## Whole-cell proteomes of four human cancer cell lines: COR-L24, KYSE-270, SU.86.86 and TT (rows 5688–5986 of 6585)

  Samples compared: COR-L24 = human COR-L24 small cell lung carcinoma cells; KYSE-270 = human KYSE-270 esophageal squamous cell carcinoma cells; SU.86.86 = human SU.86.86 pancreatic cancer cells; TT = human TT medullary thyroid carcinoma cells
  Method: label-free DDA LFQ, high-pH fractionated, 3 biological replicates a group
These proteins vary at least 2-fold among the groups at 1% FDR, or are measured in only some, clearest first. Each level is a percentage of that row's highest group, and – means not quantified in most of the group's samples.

| symbol | description | COR-L24 | KYSE-270 | SU.86.86 | TT |
| --- | --- | --- | --- | --- | --- |
| MID1IP1 | Mid1-interacting protein 1 | – | 100 | – | 31 |
| PTGR1 | Prostaglandin reductase 1 | – | 38 | 100 | 55 |
| SLC52A2 | Solute carrier family 52, riboflavin transporter, member 2 | 54 | 61 | 100 | 38 |
| NBPF9/NBPF8/NBPF10/… | NBPF family member NBPF9 | 100 | – | 25 | – |
| IKBKE | Inhibitor of nuclear factor kappa-B kinase subunit epsilon | – | – | 100 | 30 |
| MYRF | Myelin regulatory factor | 100 | – | 33 | – |
| ORC3 | Origin recognition complex subunit 3 | 77 | 100 | 80 | 36 |
| MED8 | Mediator of RNA polymerase II transcription subunit 8 | 87 | 100 | 98 | 35 |
| ITPA | Inosine triphosphate pyrophosphatase | 58 | 94 | 47 | 100 |
| ESS2 | Splicing factor ESS-2 homolog | 100 | 49 | 37 | 38 |
| GFPT2 | Glutamine--fructose-6-phosphate aminotransferase [isomerizing] 2 | – | 40 | 100 | – |
| SLC35E2B/SLC35E2A | Solute carrier family 35 member E2B | 85 | 31 | 100 | 81 |
| DNAJC2 | DnaJ homolog subfamily C member 2 | 100 | 44 | 61 | 64 |
| NFYA | Nuclear transcription factor Y subunit alpha | 49 | 73 | 100 | 36 |
| MAPKAPK3 | MAP kinase-activated protein kinase 3 | 57 | 28 | 100 | 22 |
| RNASEH2C | Ribonuclease H2 subunit C | 100 | 40 | 59 | 59 |
| MRPL34 | Large ribosomal subunit protein bL34m | 30 | 94 | 100 | 63 |
| NDUFB6 | NADH dehydrogenase [ubiquinone] 1 beta subcomplex subunit 6 | 44 | 91 | 52 | 100 |
| PPP6R3 | Serine/threonine-protein phosphatase 6 regulatory subunit 3 | 95 | 49 | 56 | 100 |
| PSMD14 | 26S proteasome non-ATPase regulatory subunit 14 | 48 | 80 | 100 | 68 |
| TMED9 | Transmembrane emp24 domain-containing protein 9 | 43 | 57 | 100 | 53 |
| FOXJ3 | Forkhead box protein J3 | 100 | 69 | 34 | 65 |
| FURIN | Furin | 40 | – | 100 | 54 |
| SINHCAF | SIN3-HDAC complex-associated factor | 40 | 100 | 91 | – |
| MMGT1 | ER membrane protein complex subunit 5 | 39 | 74 | 100 | 65 |
| TCEANC2 | Transcription elongation factor A N-terminal and central domain-containing protein 2 | 30 | 100 | – | – |
| RPS6KC1 | Ribosomal protein S6 kinase delta-1 | 100 | 24 | – | 31 |
| RNF25 | E3 ubiquitin-protein ligase RNF25 | 100 | 38 | 96 | 85 |
| SOX9 | Transcription factor SOX-9 | – | 100 | 44 | – |
| TUFT1 | Tuftelin | 100 | 26 | 33 | 60 |
| TCEAL8 | Transcription elongation factor A protein-like 8 | 28 | – | – | 100 |
| ASB3 | Ankyrin repeat and SOCS box protein 3 | 22 | 35 | 100 | – |
| ANGEL1 | Protein angel homolog 1 | – | 100 | 28 | 88 |
| PEX3 | Peroxisomal biogenesis factor 3 | 44 | 100 | 99 | 70 |
| EHBP1L1 | EH domain-binding protein 1-like protein 1 | 47 | 68 | 100 | 55 |
| NPEPL1 | Probable aminopeptidase NPEPL1 | 80 | 100 | 37 | 47 |
| GMEB1 | Glucocorticoid modulatory element-binding protein 1 | 23 | 100 | 24 | 28 |
| PITPNA | Phosphatidylinositol transfer protein alpha isoform | 100 | 45 | 40 | 52 |
| HMBOX1 | Homeobox-containing protein 1 | 100 | 28 | – | – |
| UBE2J2 | Ubiquitin-conjugating enzyme E2 J2 | 32 | 100 | 67 | – |
| RCN2 | Reticulocalbin-2 | 67 | 43 | 88 | 100 |
| MAP7D1 | MAP7 domain-containing protein 1 | 71 | 48 | 84 | 100 |
| INTS8 | Integrator complex subunit 8 | 53 | 100 | 58 | 42 |
| PLEKHA2 | Pleckstrin homology domain-containing family A member 2 | 100 | 40 | 70 | – |
| IBA57 | Iron-sulfur cluster assembly factor IBA57, mitochondrial | 38 | 79 | 66 | 100 |
| NIT2 | Omega-amidase NIT2 | 100 | 97 | 47 | 65 |
| CHMP3 | Charged multivesicular body protein 3 | 83 | 47 | 57 | 100 |
| RNF170 | E3 ubiquitin-protein ligase RNF170 | 100 | 89 | 35 | 90 |
| MTFR2 | Mitochondrial fission regulator 2 | 27 | 100 | 65 | 36 |
| EGLN2 | Prolyl hydroxylase EGLN2 | 33 | – | 100 | – |
| LGALS8 | Galectin-8 | – | 42 | 57 | 100 |
| PRPF18 | Pre-mRNA-splicing factor 18 | 100 | 84 | 76 | 43 |
| TIMP1 | Metalloproteinase inhibitor 1 | – | 58 | 45 | 100 |
| ATAD1 | Outer mitochondrial transmembrane helix translocase | 47 | 85 | 100 | 95 |
| ASF1B | Histone chaperone ASF1B | 77 | 100 | 41 | 36 |
| FIGNL1 | Fidgetin-like protein 1 | 61 | 95 | 100 | 35 |
| WASH3P/WASH2P | Putative WAS protein family homolog 3 | 100 | 97 | 44 | 85 |
| SORBS2 | Sorbin and SH3 domain-containing protein 2 | – | – | 42 | 100 |
| DCAF11 | DDB1- and CUL4-associated factor 11 | 100 | 29 | 36 | 95 |
| VPS72 | Vacuolar protein sorting-associated protein 72 homolog | 48 | 61 | 48 | 100 |
| MYL3/MYL1 | Myosin light chain 3 | 41 | 47 | 100 | 55 |
| PRXL2C | Peroxiredoxin-like 2C | – | 100 | 37 | – |
| RIC8B | Chaperone Ric-8B | 100 | 29 | – | 39 |
| CLP1 | Polyribonucleotide 5'-hydroxyl-kinase Clp1 | 45 | 100 | 58 | 57 |
| SLC5A6 | Sodium-dependent multivitamin transporter | 100 | 97 | 92 | 45 |
| CDKN2AIP | CDKN2A-interacting protein | 48 | 52 | 59 | 100 |
| YIPF2 | Protein YIPF2 | 39 | 62 | 37 | 100 |
| SLC25A11 | Mitochondrial 2-oxoglutarate/malate carrier protein | 77 | 46 | 63 | 100 |
| LRP12 | Low-density lipoprotein receptor-related protein 12 | 50 | 45 | 65 | 100 |
| WBP11 | WW domain-binding protein 11 | 49 | 100 | 97 | 72 |
| ARFGAP2 | ADP-ribosylation factor GTPase-activating protein 2 | 51 | 46 | 42 | 100 |
| GLE1 | mRNA export factor GLE1 | 48 | 100 | 75 | 45 |
| PFN1 | Profilin-1 | 100 | 52 | 44 | 68 |
| RPS24 | Small ribosomal subunit protein eS24 | 41 | 72 | 100 | 48 |
| USP46 | Ubiquitin carboxyl-terminal hydrolase 46 | 38 | 100 | 25 | 52 |
| TIGD1 | Tigger transposable element-derived protein 1 | 65 | 56 | 39 | 100 |
| SDR16C5 | Epidermal retinol dehydrogenase 2 | – | 65 | 100 | 46 |
| NUBP2 | Cytosolic Fe-S cluster assembly factor NUBP2 | 37 | 36 | 61 | 100 |
| SAAL1 | Protein SAAL1 | 80 | 76 | 100 | 49 |
| GKAP1 | G kinase-anchoring protein 1 | 100 | – | – | 46 |
| TSEN54 | tRNA-splicing endonuclease subunit Sen54 | 41 | 100 | 63 | – |
| C11orf68 | UPF0696 protein C11orf68 | 64 | 37 | 43 | 100 |
| SRSF8 | Serine/arginine-rich splicing factor 8 | 28 | 67 | 100 | – |
| SEC14L1 | SEC14-like protein 1 | 34 | 100 | 56 | 79 |
| CLYBL | Citramalyl-CoA lyase, mitochondrial | 100 | – | 71 | 29 |
| SLC30A5 | Proton-coupled zinc antiporter SLC30A5 | 42 | 49 | 100 | 74 |
| KATNAL2 | Katanin p60 ATPase-containing subunit A-like 2 | 55 | 46 | 100 | 49 |
| NSMCE4A | Non-structural maintenance of chromosomes element 4 homolog A | 72 | 100 | 47 | 61 |
| RNF115 | E3 ubiquitin-protein ligase RNF115 | – | 70 | 31 | 100 |
| SH3BGRL2 | SH3 domain-binding glutamic acid-rich-like protein 2 | 42 | 58 | 100 | 98 |
| PSMG4 | Proteasome assembly chaperone 4 | 100 | 68 | – | 28 |
| NFKBIB | NF-kappa-B inhibitor beta | 39 | 32 | 100 | 46 |
| EPS8L1 | Epidermal growth factor receptor kinase substrate 8-like protein 1 | 62 | 25 | 100 | – |
| TOP3A | DNA topoisomerase 3-alpha | 51 | 100 | 61 | 46 |
| HUS1 | Checkpoint protein HUS1 | 100 | 27 | 81 | 73 |
| PHC2 | Polyhomeotic-like protein 2 | 78 | 44 | 52 | 100 |
| RAB8A | Ras-related protein Rab-8A | 56 | 100 | 43 | 56 |
| ZNF131 | Zinc finger protein 131 | 71 | 100 | 40 | 38 |
| NUB1 | NEDD8 ultimate buster 1 | 100 | 33 | 50 | 60 |
| PARK7 | Parkinson disease protein 7 | 50 | 56 | 47 | 100 |
| BAG4 | BAG family molecular chaperone regulator 4 | 100 | 90 | 37 | – |
| ZC3H7B | Zinc finger CCCH domain-containing protein 7B | 47 | 45 | 100 | 68 |
| RNF121 | E3 ubiquitin ligase RNF121 | 52 | 39 | 100 | 29 |
| RALGPS2 | Ras-specific guanine nucleotide-releasing factor RalGPS2 | 100 | 30 | 23 | – |
| CDT1 | DNA replication factor Cdt1 | 100 | 25 | 38 | – |
| ZNF618 | Zinc finger protein 618 | – | 38 | – | 100 |
| SLC26A4 | Pendrin | – | 48 | 100 | – |
| C2orf49 | Ashwin | 100 | 46 | 86 | 87 |
| WASF2 | Actin-binding protein WASF2 | 37 | 46 | 85 | 100 |
| TSKU | Tsukushi | 50 | 30 | 100 | – |
| ATP6V0D2 | V-type proton ATPase subunit d 2 | 100 | 34 | 48 | – |
| GRK6 | G protein-coupled receptor kinase 6 | 91 | 100 | 45 | 39 |
| BET1 | BET1 homolog | 100 | 61 | 66 | 41 |
| NDUFAF3 | NADH dehydrogenase [ubiquinone] 1 alpha subcomplex assembly factor 3 | 53 | 45 | 41 | 100 |
| PCBP3 | Poly(rC)-binding protein 3 | 76 | 100 | 35 | 25 |
| B4GALNT3 | Beta-1,4-N-acetylgalactosaminyltransferase 3 | 100 | 33 | – | 56 |
| MTHFR | Methylenetetrahydrofolate reductase (NADPH) | 100 | 45 | – | 72 |
| PHF5A | PHD finger-like domain-containing protein 5A | 55 | 100 | 96 | 45 |
| EPB41L5 | Band 4.1-like protein 5 | 40 | 49 | 61 | 100 |
| CCNC | Cyclin-C | 42 | 89 | 100 | 72 |
| CNST | Consortin | 31 | 29 | 28 | 100 |
| FKBPL | FK506-binding protein-like | 100 | 82 | – | 35 |
| RBMX2 | RNA-binding motif protein, X-linked 2 | 98 | 100 | 66 | 48 |
| CEP152 | Centrosomal protein of 152 kDa | 100 | 70 | 35 | 52 |
| TAF7 | Transcription initiation factor TFIID subunit 7 | 84 | 85 | 44 | 100 |
| FKBP15 | FK506-binding protein 15 | 100 | 70 | 48 | 45 |
| PODXL | Podocalyxin | 72 | 42 | 100 | 54 |
| DPP8 | Dipeptidyl peptidase 8 | 37 | – | – | 100 |
| RIMS2 | Regulating synaptic membrane exocytosis protein 2 | 37 | – | – | 100 |
| FAM20B | Glycosaminoglycan xylosylkinase | 62 | 45 | 67 | 100 |
| IDS | Iduronate 2-sulfatase | – | 28 | 100 | 64 |
| UBR2 | E3 ubiquitin-protein ligase UBR2 | 30 | 84 | 100 | 61 |
| PRKAB2 | 5'-AMP-activated protein kinase subunit beta-2 | 100 | 26 | – | 36 |
| MED17 | Mediator of RNA polymerase II transcription subunit 17 | 64 | 84 | 100 | 50 |
| FN1 | Fibronectin | – | – | 100 | 47 |
| SNRNP40 | U5 small nuclear ribonucleoprotein 40 kDa protein | 48 | 100 | 76 | 57 |
| CNOT7 | CCR4-NOT transcription complex subunit 7 | 83 | 100 | 79 | 38 |
| TMEM186 | Transmembrane protein 186 | – | 100 | – | 33 |
| PCNX3 | Pecanex-like protein 3 | 82 | 50 | 100 | – |
| SMG7 | Nonsense-mediated mRNA decay factor SMG7 | 57 | 86 | 47 | 100 |
| TIMM29 | Mitochondrial import inner membrane translocase subunit Tim29 | 29 | 100 | 96 | 66 |
| TMEM129 | E3 ubiquitin-protein ligase TM129 | – | 29 | 85 | 100 |
| HMCN2 | Hemicentin-2 | 37 | 100 | 28 | 92 |
| NSMCE3 | Non-structural maintenance of chromosomes element 3 homolog | 59 | 100 | 40 | 57 |
| FIG4 | Polyphosphoinositide phosphatase | 40 | 28 | 27 | 100 |
| ARK2N | Protein ARK2N | 95 | 46 | 45 | 100 |
| GORAB | RAB6-interacting golgin | 34 | 83 | 63 | 100 |
| CLASRP | CLK4-associating serine/arginine rich protein | 57 | 100 | 50 | 37 |
| LARP6 | La-related protein 6 | 26 | – | 100 | – |
| ASPHD2 | Aspartate beta-hydroxylase domain-containing protein 2 | – | 100 | 57 | 25 |
| CHST3 | Carbohydrate sulfotransferase 3 | – | 100 | 28 | – |
| COL7A1 | Collagen alpha-1(VII) chain | – | 100 | 47 | – |
| POLR2J/POLR2J3/POLR2J2 | DNA-directed RNA polymerase II subunit RPB11-a | 100 | 83 | 31 | 73 |
| LIN54 | Protein lin-54 homolog | 68 | 95 | 47 | 100 |
| TOMM22 | Mitochondrial import receptor subunit TOM22 homolog | 46 | 100 | 84 | 75 |
| TK2 | Thymidine kinase 2, mitochondrial | – | 34 | 100 | 90 |
| ARMC5 | Armadillo repeat-containing protein 5 | 74 | 100 | 40 | 89 |
| DIAPH2 | Protein diaphanous homolog 2 | 100 | 56 | 29 | – |
| NUCKS1 | Nuclear ubiquitous casein and cyclin-dependent kinase substrate 1 | 89 | 47 | 100 | 85 |
| KIAA0753 | Protein moonraker | 33 | 100 | – | – |
| EFNB3 | Ephrin-B3 | 100 | 34 | – | – |
| SHC1 | SHC-transforming protein 1 | 100 | 45 | 67 | 96 |
| S100A13 | Protein S100-A13 | – | 53 | 62 | 100 |
| PPP4R1 | Serine/threonine-protein phosphatase 4 regulatory subunit 1 | 88 | 43 | 60 | 100 |
| FGD6 | FYVE, RhoGEF and PH domain-containing protein 6 | – | – | 100 | 28 |
| FBXL18 | F-box/LRR-repeat protein 18 | 63 | 62 | 100 | 46 |
| LUC7L | Putative RNA-binding protein Luc7-like 1 | 46 | 70 | 84 | 100 |
| TMEM126B | Complex I assembly factor TMEM126B, mitochondrial | 47 | 100 | 41 | 48 |
| C19orf53 | Leydig cell tumor 10 kDa protein homolog | 40 | 100 | 58 | 82 |
| IRAK1 | Interleukin-1 receptor-associated kinase 1 | 100 | 40 | – | 63 |
| NAGS | N-acetylglutamate synthase, mitochondrial | – | 47 | 39 | 100 |
| RNF2 | E3 ubiquitin-protein ligase RING2 | 41 | 100 | 51 | 67 |
| IMPDH1 | Inosine-5'-monophosphate dehydrogenase 1 | 98 | 100 | 44 | 69 |
| SS18 | Protein SSXT | 43 | 82 | 94 | 100 |
| NANP | N-acylneuraminate-9-phosphatase | 72 | 25 | – | 100 |
| PPT2 | Lysosomal thioesterase PPT2 | – | 100 | 35 | 42 |
| TRMT6 | tRNA (adenine(58)-N(1))-methyltransferase non-catalytic subunit TRM6 | 100 | 57 | 78 | 50 |
| MAIP1 | m-AAA protease-interacting protein 1, mitochondrial | 40 | 64 | 100 | 72 |
| ERICH1 | Glutamate-rich protein 1 | 91 | 100 | 26 | – |
| CSNK1G2 | Casein kinase I isoform gamma-2 | 100 | – | 26 | 32 |
| RAB20 | Ras-related protein Rab-20 | – | 42 | 100 | – |
| CAAP1 | Caspase activity and apoptosis inhibitor 1 | 54 | 100 | 87 | 43 |
| TBC1D25 | TBC1 domain family member 25 | 100 | – | – | 34 |
| SLC12A8 | Solute carrier family 12 member 8 | 93 | – | 100 | 43 |
| SLC11A2 | Natural resistance-associated macrophage protein 2 | 100 | – | 30 | 78 |
| YWHAQ | 14-3-3 protein theta | 99 | 48 | 68 | 100 |
| ATP8B1 | Phospholipid-transporting ATPase IC | 58 | 35 | 100 | 80 |
| NAPG | Gamma-soluble NSF attachment protein | 78 | 48 | 65 | 100 |
| ZFP36L1 | mRNA decay activator protein ZFP36L1 | – | 100 | 29 | – |
| DUSP12 | Dual specificity protein phosphatase 12 | 45 | 76 | 59 | 100 |
| MAPDA | N6-Methyl-AMP deaminase | 100 | – | 34 | 25 |
| PXYLP1 | 2-phosphoxylose phosphatase 1 | 30 | 100 | – | 28 |
| PPTC7 | Protein phosphatase PTC7 homolog | – | 63 | 36 | 100 |
| ING4 | Inhibitor of growth protein 4 | 80 | 54 | 38 | 100 |
| MRPS21 | Small ribosomal subunit protein bS21m | 45 | 100 | 61 | 41 |
| SLC22A23 | Solute carrier family 22 member 23 | 36 | – | – | 100 |
| EXOSC5 | Exosome complex component RRP46 | 63 | 100 | 94 | 45 |
| TBC1D10B | TBC1 domain family member 10B | 43 | 35 | 43 | 100 |
| CERCAM | Inactive glycosyltransferase 25 family member 3 | 30 | – | 100 | – |
| RBM22 | Pre-mRNA-splicing factor RBM22 | 49 | 100 | 59 | 53 |
| POP4 | Ribonuclease P protein subunit p29 | 56 | 100 | 52 | 40 |
| SMC1B | Structural maintenance of chromosomes protein 1B | 31 | 100 | 48 | 48 |
| CNOT11 | CCR4-NOT transcription complex subunit 11 | 100 | 45 | 51 | 56 |
| CUL9 | Cullin-9 | 63 | 36 | 33 | 100 |
| FAM83G | Protein FAM83G | 41 | 41 | 100 | – |
| CSPP1 | Centrosome and spindle pole-associated protein 1 | 30 | 100 | 40 | – |
| TP53BP2 | Apoptosis-stimulating of p53 protein 2 | 62 | 46 | 100 | 50 |
| KBTBD6 | Kelch repeat and BTB domain-containing protein 6 | – | 100 | 27 | 65 |
| TIMM23/TIMM23B | Mitochondrial import inner membrane translocase subunit Tim23 | 41 | 100 | 78 | 100 |
| COMTD1 | Catechol O-methyltransferase domain-containing protein 1 | 32 | 45 | 46 | 100 |
| NCBP1 | Nuclear cap-binding protein subunit 1 | 69 | 93 | 100 | 47 |
| ALMS1 | Centrosome-associated protein ALMS1 | 100 | 57 | – | – |
| ADD1 | Alpha-adducin | 49 | 100 | 57 | 70 |
| INTS6 | Integrator complex subunit 6 | 49 | 100 | 68 | 60 |
| SETD7 | Histone-lysine N-methyltransferase SETD7 | – | 35 | 84 | 100 |
| EHMT1 | Histone-lysine N-methyltransferase EHMT1 | 48 | 100 | 93 | 63 |
| NT5C3A | Cytosolic 5'-nucleotidase 3A | 43 | 88 | 83 | 100 |
| DYSF | Dysferlin | – | 38 | 100 | – |
| TTC14 | Tetratricopeptide repeat protein 14 | 100 | 57 | 37 | 56 |
| SYTL2 | Synaptotagmin-like protein 2 | 100 | – | 40 | – |
| SZRD1 | SUZ RNA-binding domain-containing | 53 | 64 | 37 | 100 |
| SELENOI | Ethanolaminephosphotransferase 1 | 100 | 47 | 85 | 70 |
| FKRP | Ribitol 5-phosphate transferase FKRP | 50 | 39 | 67 | 100 |
| CYBC1 | Cytochrome b-245 chaperone 1 | 94 | 70 | 46 | 100 |
| MIOS | GATOR2 complex protein MIOS | 63 | 48 | 78 | 100 |
| IFI16 | Gamma-interferon-inducible protein 16 | – | 100 | 52 | 71 |
| SP3 | Transcription factor Sp3 | 39 | 83 | 100 | 45 |
| PLXNB1 | Plexin-B1 | – | 100 | 31 | – |
| IMMP2L | Mitochondrial inner membrane protease subunit 2 | – | – | 28 | 100 |
| MRPL47 | Large ribosomal subunit protein uL29m | 44 | 100 | 98 | 97 |
| SCAND1 | SCAN domain-containing protein 1 | 95 | 100 | – | 33 |
| CAMLG | Guided entry of tail-anchored proteins factor CAMLG | 93 | 49 | 61 | 100 |
| RUNDC3A | RUN domain-containing protein 3A | 41 | – | – | 100 |
| PCLAF | PCNA-associated factor | 44 | 100 | 52 | 55 |
| NELFCD | Negative elongation factor C/D | 100 | 89 | 47 | 50 |
| PRMT5 | Protein arginine N-methyltransferase 5 | 100 | 69 | 55 | 48 |
| HAUS5 | HAUS augmin-like complex subunit 5 | 100 | 40 | 60 | 49 |
| ERBB3 | Receptor tyrosine-protein kinase erbB-3 | 100 | – | 36 | 48 |
| HPS3 | BLOC-2 complex member HPS3 | 100 | 89 | 65 | 33 |
| HMGN2 | Non-histone chromosomal protein HMG-17 | 100 | 34 | 83 | 75 |
| KANSL3 | KAT8 regulatory NSL complex subunit 3 | 52 | 100 | 47 | 42 |
| THUMPD3 | tRNA (guanine(6)-N(2))-methyltransferase THUMP3 | 93 | 38 | 45 | 100 |
| ARMC1 | Armadillo repeat-containing protein 1 | 81 | 99 | 45 | 100 |
| ARL2 | ADP-ribosylation factor-like protein 2 | 100 | 94 | 45 | 75 |
| MOCS1 | Molybdenum cofactor biosynthesis protein 1 | 30 | 100 | 87 | – |
| DNMT3A | DNA (cytosine-5)-methyltransferase 3A | 71 | 83 | 50 | 100 |
| ITPRIP | Inositol 1,4,5-trisphosphate receptor-interacting protein | – | 28 | 100 | – |
| SENP6 | Sentrin-specific protease 6 | 77 | 63 | 100 | 40 |
| CUEDC1 | CUE domain-containing protein 1 | 100 | 51 | 29 | 41 |
| APH1A | Gamma-secretase subunit APH-1A | 42 | 89 | 100 | 43 |
| NSMCE1 | Non-structural maintenance of chromosomes element 1 homolog | 41 | 100 | 61 | 37 |
| KHDRBS2 | KH domain-containing, RNA-binding, signal transduction-associated protein 2 | 100 | – | – | 32 |
| LGMN | Legumain | 48 | 59 | 51 | 100 |
| GJB2 | Gap junction beta-2 protein | – | 31 | 100 | – |
| PITHD1 | PITH domain-containing protein 1 | 100 | 49 | 58 | 86 |
| NIPSNAP3A | Protein NipSnap homolog 3A | – | 72 | 47 | 100 |
| EMC3 | ER membrane protein complex subunit 3 | 49 | 71 | 100 | – |
| SGF29 | SAGA-associated factor 29 | 60 | 100 | 53 | 39 |
| MTMR9 | Myotubularin-related protein 9 | 74 | 39 | – | 100 |
| FAM177A1 | Protein FAM177A1 | 70 | 45 | 100 | 79 |
| PKN1 | Serine/threonine-protein kinase N1 | 100 | 46 | 48 | 67 |
| MECR | Enoyl-[acyl-carrier-protein] reductase, mitochondrial | 35 | 69 | 91 | 100 |
| DOK1 | Docking protein 1 | 100 | 42 | – | – |
| ICAM5 | Intercellular adhesion molecule 5 | 27 | 100 | 27 | 70 |
| PPIL4 | Peptidyl-prolyl cis-trans isomerase-like 4 | 61 | 100 | 90 | 50 |
| HSP90AA1 | Heat shock protein HSP 90-alpha | 87 | 100 | 57 | 48 |
| LGR4 | Leucine-rich repeat-containing G-protein coupled receptor 4 | 100 | 28 | 89 | – |
| OLFM3 | Noelin-3 | 40 | – | – | 100 |
| ZNF711 | Zinc finger protein 711 | 100 | 38 | – | 48 |
| STK16 | Serine/threonine-protein kinase 16 | 100 | – | 32 | 30 |
| SLU7 | Pre-mRNA-splicing factor SLU7 | 44 | 100 | 54 | 75 |
| MRPL3 | Large ribosomal subunit protein uL3m | 47 | 100 | 100 | 97 |
| ADCY7 | Adenylate cyclase type 7 | 63 | 34 | 100 | – |
| TULP3 | Tubby-related protein 3 | 100 | 86 | 26 | – |
| CXXC1 | CXXC-type zinc finger protein 1 | 49 | 81 | 46 | 100 |
| WDR6 | tRNA (34-2'-O)-methyltransferase regulator WDR6 | 100 | 93 | 74 | 47 |
| ALG14 | UDP-N-acetylglucosamine transferase subunit ALG14 | 38 | 92 | 49 | 100 |
| SNX16 | Sorting nexin-16 | 100 | 46 | 30 | – |
| GNL3L | Guanine nucleotide-binding protein-like 3-like protein | 58 | 100 | 93 | 36 |
| PIK3C2B | Phosphatidylinositol 4-phosphate 3-kinase C2 domain-containing subunit beta | 100 | 27 | – | 58 |
| DPF1 | Zinc finger protein neuro-d4 | 100 | 93 | – | 41 |
| EFNA1 | Ephrin-A1 | 92 | 33 | – | 100 |
| ZYG11B | Protein zyg-11 homolog B | 66 | 89 | 42 | 100 |
| FLAD1 | FAD synthase | 74 | 59 | 47 | 100 |
| RPL31 | Large ribosomal subunit protein eL31 | 63 | 100 | 93 | 39 |
| OSBPL2 | Oxysterol-binding protein-related protein 2 | 100 | 76 | 46 | 43 |
| PEX11G | Peroxisomal membrane protein 11C | 60 | 47 | 28 | 100 |
| NECTIN3 | Nectin-3 | – | 33 | 42 | 100 |
| TPRKB | EKC/KEOPS complex subunit TPRKB | 100 | 66 | 34 | 42 |
| CEP20 | Centrosomal protein 20 | 37 | 88 | 100 | – |
| AKIRIN2 | Akirin-2 | 67 | 100 | 33 | – |
| NOPCHAP1 | NOP protein chaperone 1 | 36 | 54 | 100 | 38 |
| ARPIN | Arpin | 100 | 33 | 74 | 55 |
| ATXN3 | Ataxin-3 | 62 | 100 | 36 | 73 |
| NYNRIN | Protein NYNRIN | 36 | 56 | 100 | – |
| GON4L | GON-4-like protein | 66 | 100 | 50 | 36 |
| TERF2IP | Telomeric repeat-binding factor 2-interacting protein 1 | 48 | 100 | 95 | 95 |
| MRPL55 | Large ribosomal subunit protein mL55 | 47 | 100 | 100 | 80 |
| CRLF3 | Cytokine receptor-like factor 3 | 83 | 100 | 41 | 57 |